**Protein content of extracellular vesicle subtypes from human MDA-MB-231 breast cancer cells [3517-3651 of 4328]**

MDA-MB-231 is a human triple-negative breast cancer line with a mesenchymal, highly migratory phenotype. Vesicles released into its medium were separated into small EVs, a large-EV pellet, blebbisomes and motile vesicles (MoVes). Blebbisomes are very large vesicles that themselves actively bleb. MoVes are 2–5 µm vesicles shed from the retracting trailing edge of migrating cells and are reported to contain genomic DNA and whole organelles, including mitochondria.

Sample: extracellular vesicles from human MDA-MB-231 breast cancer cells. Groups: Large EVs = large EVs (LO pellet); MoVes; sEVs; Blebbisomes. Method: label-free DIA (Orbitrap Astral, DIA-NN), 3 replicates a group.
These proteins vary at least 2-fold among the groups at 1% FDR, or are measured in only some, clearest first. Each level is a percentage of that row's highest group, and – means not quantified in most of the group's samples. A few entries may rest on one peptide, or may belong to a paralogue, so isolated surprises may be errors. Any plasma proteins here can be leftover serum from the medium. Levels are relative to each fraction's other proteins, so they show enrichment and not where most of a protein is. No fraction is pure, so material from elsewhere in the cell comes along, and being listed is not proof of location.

CHD1 (Chromodomain-helicase-DNA-binding protein 1): Large EVs = –, MoVes = 33, sEVs = 100, Blebbisomes = 40; MYH11 (Myosin-11): Large EVs = 28, MoVes = –, sEVs = –, Blebbisomes = 100; SH3PXD2A (SH3 and PX domain-containing protein 2A): Large EVs = 28, MoVes = 48, sEVs = 100, Blebbisomes = 75; UTP15 (U3 small nucleolar RNA-associated protein 15 homolog): Large EVs = 65, MoVes = 34, sEVs = 100, Blebbisomes = 60; EEPD1 (Endonuclease/exonuclease/phosphatase family domain-containing protein 1): Large EVs = –, MoVes = 60, sEVs = 100, Blebbisomes = 36; KHNYN (Protein KHNYN): Large EVs = 58, MoVes = 38, sEVs = 100, Blebbisomes = 25; PNPLA6 (Patatin-like phospholipase domain-containing protein 6): Large EVs = 45, MoVes = 80, sEVs = 41, Blebbisomes = 100; RGS19 (Regulator of G-protein signaling 19): Large EVs = 44, MoVes = 62, sEVs = 100, Blebbisomes = 64; CTPS2 (CTP synthase 2): Large EVs = 41, MoVes = 65, sEVs = 100, Blebbisomes = 46; ZDHHC1 (Palmitoyltransferase ZDHHC1): Large EVs = –, MoVes = 29, sEVs = 100, Blebbisomes = 47; ARL4C (ADP-ribosylation factor-like protein 4C): Large EVs = 35, MoVes = 100, sEVs = 76, Blebbisomes = 37; RSL1D1 (Ribosomal L1 domain-containing protein 1): Large EVs = 41, MoVes = 49, sEVs = 100, Blebbisomes = 91; RBM12 (RNA-binding protein 12): Large EVs = 95, MoVes = 42, sEVs = 100, Blebbisomes = 59; CTBP1 (C-terminal-binding protein 1): Large EVs = 49, MoVes = 47, sEVs = 100, Blebbisomes = 52; BRK1 (Protein BRICK1): Large EVs = 100, MoVes = 76, sEVs = 47, Blebbisomes = 72; PPP1R12A (Protein phosphatase 1 regulatory subunit 12A): Large EVs = 100, MoVes = 37, sEVs = 56, Blebbisomes = 42; EPB41L5 (Band 4.1-like protein 5): Large EVs = 24, MoVes = 100, sEVs = 71, Blebbisomes = 44; NDRG3 (Protein NDRG3): Large EVs = 100, MoVes = 55, sEVs = 48, Blebbisomes = 58; SUZ12 (Polycomb protein SUZ12): Large EVs = –, MoVes = –, sEVs = 100, Blebbisomes = 21; DUS3L (tRNA-dihydrouridine(47) synthase [NAD(P)(+)]-like): Large EVs = –, MoVes = –, sEVs = 100, Blebbisomes = 23; ARF6 (ADP-ribosylation factor 6): Large EVs = 48, MoVes = 100, sEVs = 57, Blebbisomes = 80; CUX1 (Protein CASP): Large EVs = 53, MoVes = 33, sEVs = 100, Blebbisomes = 43; CDK12 (Cyclin-dependent kinase 12): Large EVs = –, MoVes = –, sEVs = 100, Blebbisomes = 23; IL17RC (Interleukin-17 receptor C): Large EVs = –, MoVes = 100, sEVs = 40, Blebbisomes = 85; BECN1 (Beclin-1): Large EVs = 41, MoVes = 56, sEVs = 100, Blebbisomes = 85; TXNDC15 (Thioredoxin domain-containing protein 15): Large EVs = 65, MoVes = 100, sEVs = 30, Blebbisomes = 70.
MRS2 (Magnesium transporter MRS2 homolog, mitochondrial): Large EVs = 43, MoVes = 100, sEVs = –, Blebbisomes = 71; HDLBP (Vigilin): Large EVs = 49, MoVes = 62, sEVs = 100, Blebbisomes = 82; FAM234B (Protein FAM234B): Large EVs = 79, MoVes = 100, sEVs = 37, Blebbisomes = 58; RAB4B (Ras-related protein Rab-4B): Large EVs = 59, MoVes = 41, sEVs = 100, Blebbisomes = 57; ACAD10 (Acyl-CoA dehydrogenase family member 10): Large EVs = –, MoVes = 100, sEVs = 32, Blebbisomes = 65; SLC38A10 (Solute carrier family 38 member 10): Large EVs = 88, MoVes = 100, sEVs = 29, Blebbisomes = 47; PSME4 (Proteasome activator complex subunit 4): Large EVs = 46, MoVes = 65, sEVs = 100, Blebbisomes = 76; RPL36A (Large ribosomal subunit protein eL42): Large EVs = –, MoVes = 29, sEVs = 100, Blebbisomes = 54; PPP2R5C (Serine/threonine-protein phosphatase 2A 56 kDa regulatory subunit gamma isoform): Large EVs = 70, MoVes = 91, sEVs = 33, Blebbisomes = 100; TMEM254 (Transmembrane protein 254): Large EVs = 44, MoVes = 100, sEVs = –, Blebbisomes = 49; UBTF (Nucleolar transcription factor 1): Large EVs = –, MoVes = 27, sEVs = 100, Blebbisomes = 53; ZMYM1 (Zinc finger MYM-type protein 1): Large EVs = –, MoVes = 30, sEVs = 100, Blebbisomes = 59; AMDHD2 (N-acetylglucosamine-6-phosphate deacetylase): Large EVs = 100, MoVes = 36, sEVs = 68, Blebbisomes = 44; IRF2BP1 (Interferon regulatory factor 2-binding protein 1): Large EVs = –, MoVes = 39, sEVs = 100, Blebbisomes = 29; TSR1 (Pre-rRNA-processing protein TSR1 homolog): Large EVs = 68, MoVes = 35, sEVs = 100, Blebbisomes = 56; IL4R (Interleukin-4 receptor subunit alpha): Large EVs = –, MoVes = 39, sEVs = 100, Blebbisomes = 40; LIPH (Lipase member H): Large EVs = 85, MoVes = 39, sEVs = 100, Blebbisomes = 32; EPB41 (Protein 4.1): Large EVs = 46, MoVes = 60, sEVs = 100, Blebbisomes = 32; CTNNA1 (Catenin alpha-1): Large EVs = 68, MoVes = 100, sEVs = 54, Blebbisomes = 50; CAV1 (Caveolin-1): Large EVs = 66, MoVes = 100, sEVs = 45, Blebbisomes = 68; PRICKLE3 (Prickle planar cell polarity protein 3): Large EVs = –, MoVes = –, sEVs = 100, Blebbisomes = 25; HNRNPA3 (Heterogeneous nuclear ribonucleoprotein A3): Large EVs = 39, MoVes = 36, sEVs = 100, Blebbisomes = 86; GGT5 (Glutathione hydrolase 5 proenzyme): Large EVs = 95, MoVes = 84, sEVs = 100, Blebbisomes = 32; VCPIP1 (Deubiquitinating protein VCPIP1): Large EVs = 35, MoVes = 41, sEVs = 100, Blebbisomes = 49; TMEM248 (Transmembrane protein 248): Large EVs = 39, MoVes = 63, sEVs = 48, Blebbisomes = 100; SLC25A25 (Mitochondrial adenyl nucleotide antiporter SLC25A25): Large EVs = 47, MoVes = 100, sEVs = –, Blebbisomes = 72.
EPCAM (Epithelial cell adhesion molecule): Large EVs = 100, MoVes = 68, sEVs = 77, Blebbisomes = 46; PLAAT3 (Phospholipase A and acyltransferase 3): Large EVs = 90, MoVes = 77, sEVs = 37, Blebbisomes = 100; IFITM2 (Interferon-induced transmembrane protein 2): Large EVs = –, MoVes = 24, sEVs = 100, Blebbisomes = 73; SBNO1 (Protein strawberry notch homolog 1): Large EVs = 67, MoVes = 43, sEVs = 100, Blebbisomes = 48; PLPP1 (Phospholipid phosphatase 1): Large EVs = 61, MoVes = 100, sEVs = 36, Blebbisomes = 47; COPS5 (COP9 signalosome complex subunit 5): Large EVs = 100, MoVes = 55, sEVs = 43, Blebbisomes = 71; FHL3 (Four and a half LIM domains protein 3): Large EVs = 90, MoVes = 100, sEVs = 43, Blebbisomes = 48; AIFM2 (Ferroptosis suppressor protein 1): Large EVs = 38, MoVes = 71, sEVs = 56, Blebbisomes = 100; MEGF9 (Multiple epidermal growth factor-like domains protein 9): Large EVs = 56, MoVes = 100, sEVs = 27, Blebbisomes = 46; LGR4 (Leucine-rich repeat-containing G-protein coupled receptor 4): Large EVs = 26, MoVes = 100, sEVs = 82, Blebbisomes = 56; SGCE (Epsilon-sarcoglycan): Large EVs = 39, MoVes = 48, sEVs = 50, Blebbisomes = 100; MOCS1 (Molybdenum cofactor biosynthesis protein 1): Large EVs = –, MoVes = 100, sEVs = –, Blebbisomes = 30; CLMP (CXADR-like membrane protein): Large EVs = 100, MoVes = 68, sEVs = 61, Blebbisomes = 31; ARID1A (AT-rich interactive domain-containing protein 1A): Large EVs = 27, MoVes = 40, sEVs = 100, Blebbisomes = 40; ANKRD28 (Serine/threonine-protein phosphatase 6 regulatory ankyrin repeat subunit A): Large EVs = 25, MoVes = 45, sEVs = 100, Blebbisomes = 51; TRAPPC3 (Trafficking protein particle complex subunit 3): Large EVs = 72, MoVes = 94, sEVs = 43, Blebbisomes = 100; PFKM (ATP-dependent 6-phosphofructokinase, muscle type): Large EVs = 37, MoVes = 67, sEVs = 100, Blebbisomes = 86; THG1L (Probable tRNA(His) guanylyltransferase): Large EVs = 38, MoVes = 100, sEVs = 87, Blebbisomes = 55; PFDN4 (Prefoldin subunit 4): Large EVs = 100, MoVes = 87, sEVs = 42, Blebbisomes = 81; DUS2 (tRNA-dihydrouridine(20) synthase [NAD(P)+]-like): Large EVs = –, MoVes = 100, sEVs = 36, Blebbisomes = 37; PROCR (Endothelial protein C receptor): Large EVs = 37, MoVes = 100, sEVs = 42, Blebbisomes = 65; EXOSC10 (Exosome complex component 10): Large EVs = 86, MoVes = 41, sEVs = 100, Blebbisomes = 35; PTGER4 (Prostaglandin E2 receptor EP4 subtype): Large EVs = –, MoVes = 77, sEVs = 100, Blebbisomes = 24; CRLF3 (Cytokine receptor-like factor 3): Large EVs = 23, MoVes = 88, sEVs = 78, Blebbisomes = 100; ARHGAP39 (Rho GTPase-activating protein 39): Large EVs = –, MoVes = 100, sEVs = 75, Blebbisomes = 29; AKR7A2 (Aflatoxin B1 aldehyde reductase member 2): Large EVs = 59, MoVes = 78, sEVs = 100, Blebbisomes = 46.
USP15 (Ubiquitin carboxyl-terminal hydrolase 15): Large EVs = 100, MoVes = 48, sEVs = 81, Blebbisomes = 54; PIK3R4 (Phosphoinositide 3-kinase regulatory subunit 4): Large EVs = 37, MoVes = 41, sEVs = 100, Blebbisomes = 66; CDH13 (Cadherin-13): Large EVs = 100, MoVes = –, sEVs = 35, Blebbisomes = –; ECM1 (Extracellular matrix protein 1): Large EVs = 100, MoVes = 69, sEVs = 85, Blebbisomes = 40; PWP2 (Periodic tryptophan protein 2 homolog): Large EVs = 44, MoVes = 57, sEVs = 100, Blebbisomes = 85; EIF4H (Eukaryotic translation initiation factor 4H): Large EVs = 59, MoVes = 44, sEVs = 100, Blebbisomes = 59; CAST (Calpastatin): Large EVs = 62, MoVes = 100, sEVs = 48, Blebbisomes = 89; DDX28 (Probable ATP-dependent RNA helicase DDX28): Large EVs = 83, MoVes = 100, sEVs = 23, Blebbisomes = 53; BICD2 (Protein bicaudal D homolog 2): Large EVs = 100, MoVes = 99, sEVs = 46, Blebbisomes = 93; DBR1 (Lariat debranching enzyme): Large EVs = 100, MoVes = 39, sEVs = 71, Blebbisomes = 45; RIT1 (GTP-binding protein Rit1): Large EVs = –, MoVes = 95, sEVs = 100, Blebbisomes = 36; UBA7 (Ubiquitin-like modifier-activating enzyme 7): Large EVs = 34, MoVes = 53, sEVs = 100, Blebbisomes = 49; FKBP5 (Peptidyl-prolyl cis-trans isomerase FKBP5): Large EVs = 46, MoVes = 60, sEVs = 100, Blebbisomes = 90; SLC35B2 (Adenosine 3'-phospho 5'-phosphosulfate transporter 1): Large EVs = 58, MoVes = 100, sEVs = 48, Blebbisomes = 66; PPP6C (Serine/threonine-protein phosphatase 6 catalytic subunit): Large EVs = 44, MoVes = 60, sEVs = 100, Blebbisomes = 76; TBC1D13 (TBC1 domain family member 13): Large EVs = 43, MoVes = 81, sEVs = 68, Blebbisomes = 100; VASN (Vasorin): Large EVs = 73, MoVes = 42, sEVs = 100, Blebbisomes = 100; SP140L (Nuclear body protein SP140-like protein): Large EVs = 100, MoVes = 36, sEVs = 73, Blebbisomes = 33; HNRNPA1 (Heterogeneous nuclear ribonucleoprotein A1): Large EVs = 60, MoVes = 46, sEVs = 100, Blebbisomes = 84; CSNK1E (Casein kinase I isoform epsilon): Large EVs = 38, MoVes = 70, sEVs = 100, Blebbisomes = 72; RNF24 (RING finger protein 24): Large EVs = 30, MoVes = 29, sEVs = 100, Blebbisomes = 58; PTBP1 (Polypyrimidine tract-binding protein 1): Large EVs = 66, MoVes = 47, sEVs = 54, Blebbisomes = 100; COX19 (Cytochrome c oxidase assembly protein COX19): Large EVs = –, MoVes = 100, sEVs = –, Blebbisomes = 56; CHST3 (Carbohydrate sulfotransferase 3): Large EVs = 100, MoVes = 72, sEVs = 45, Blebbisomes = 45; ABLIM1 (Actin-binding LIM protein 1): Large EVs = 100, MoVes = 38, sEVs = 45, Blebbisomes = 35; WDR43 (WD repeat-containing protein 43): Large EVs = 56, MoVes = 24, sEVs = 100, Blebbisomes = 46.
ATXN2 (Ataxin-2): Large EVs = –, MoVes = 37, sEVs = 100, Blebbisomes = 42; DLG3 (Disks large homolog 3): Large EVs = 95, MoVes = 100, sEVs = 81, Blebbisomes = 41; UBE2S (Ubiquitin-conjugating enzyme E2 S): Large EVs = 86, MoVes = 94, sEVs = 35, Blebbisomes = 100; HELZ2 (3'-5' exoribonuclease HELZ2): Large EVs = 51, MoVes = 35, sEVs = 100, Blebbisomes = 36; USP10 (Ubiquitin carboxyl-terminal hydrolase 10): Large EVs = 47, MoVes = 50, sEVs = 100, Blebbisomes = 58; ACSL1 (Long-chain-fatty-acid--CoA ligase 1): Large EVs = 86, MoVes = 92, sEVs = 39, Blebbisomes = 100; VPS33A (Vacuolar protein sorting-associated protein 33A): Large EVs = 73, MoVes = 48, sEVs = 100, Blebbisomes = 51; CPN1 (Carboxypeptidase N catalytic chain): Large EVs = –, MoVes = 37, sEVs = 100, Blebbisomes = –; PRPH (Peripherin): Large EVs = 100, MoVes = 37, sEVs = –, Blebbisomes = 26; PAIP1 (Polyadenylate-binding protein-interacting protein 1): Large EVs = 100, MoVes = 66, sEVs = 47, Blebbisomes = 85; GABPA (GA-binding protein alpha chain): Large EVs = –, MoVes = 33, sEVs = 100, Blebbisomes = 23; EHBP1 (EH domain-binding protein 1): Large EVs = 86, MoVes = 45, sEVs = 100, Blebbisomes = 42; BRAP (BRCA1-associated protein): Large EVs = –, MoVes = 29, sEVs = 100, Blebbisomes = 65; TRMT61A (tRNA (adenine(58)-N(1))-methyltransferase catalytic subunit TRMT61A): Large EVs = –, MoVes = –, sEVs = 100, Blebbisomes = 31; LIAS (Lipoyl synthase, mitochondrial): Large EVs = 100, MoVes = 41, sEVs = –, Blebbisomes = –; PPIP5K2 (Inositol hexakisphosphate and diphosphoinositol-pentakisphosphate kinase 2): Large EVs = 33, MoVes = 42, sEVs = 100, Blebbisomes = 81; RBPJ (Recombining binding protein suppressor of hairless): Large EVs = –, MoVes = 32, sEVs = 100, Blebbisomes = 28; CCDC88A (Girdin): Large EVs = 100, MoVes = 95, sEVs = 36, Blebbisomes = 83; SMG8 (Nonsense-mediated mRNA decay factor SMG8): Large EVs = 38, MoVes = 37, sEVs = 100, Blebbisomes = 50; INTS8 (Integrator complex subunit 8): Large EVs = –, MoVes = 46, sEVs = 100, Blebbisomes = 33; DNTTIP2 (Deoxynucleotidyltransferase terminal-interacting protein 2): Large EVs = 92, MoVes = –, sEVs = 100, Blebbisomes = 38; RBBP4 (Histone-binding protein RBBP4): Large EVs = 82, MoVes = 33, sEVs = 100, Blebbisomes = 54; CD2AP (CD2-associated protein): Large EVs = 56, MoVes = 44, sEVs = 100, Blebbisomes = 49; ERCC3 (General transcription and DNA repair factor IIH helicase/translocase subunit XPB): Large EVs = 44, MoVes = 24, sEVs = 100, Blebbisomes = 55; RAB33B (Ras-related protein Rab-33B): Large EVs = 35, MoVes = 31, sEVs = 100, Blebbisomes = 36; SAE1 (SUMO-activating enzyme subunit 1): Large EVs = 100, MoVes = 46, sEVs = 84, Blebbisomes = 28.
PRKCA (Protein kinase C alpha type): Large EVs = 73, MoVes = 100, sEVs = 49, Blebbisomes = 81; RASEF (Ras and EF-hand domain-containing protein): Large EVs = 43, MoVes = 100, sEVs = 84, Blebbisomes = 48; ZC3H15 (Zinc finger CCCH domain-containing protein 15): Large EVs = 100, MoVes = 39, sEVs = 46, Blebbisomes = 66; REEP4 (Receptor expression-enhancing protein 4): Large EVs = 100, MoVes = 28, sEVs = 31, Blebbisomes = 67; SPG21 (Maspardin): Large EVs = 43, MoVes = 47, sEVs = 100, Blebbisomes = 65.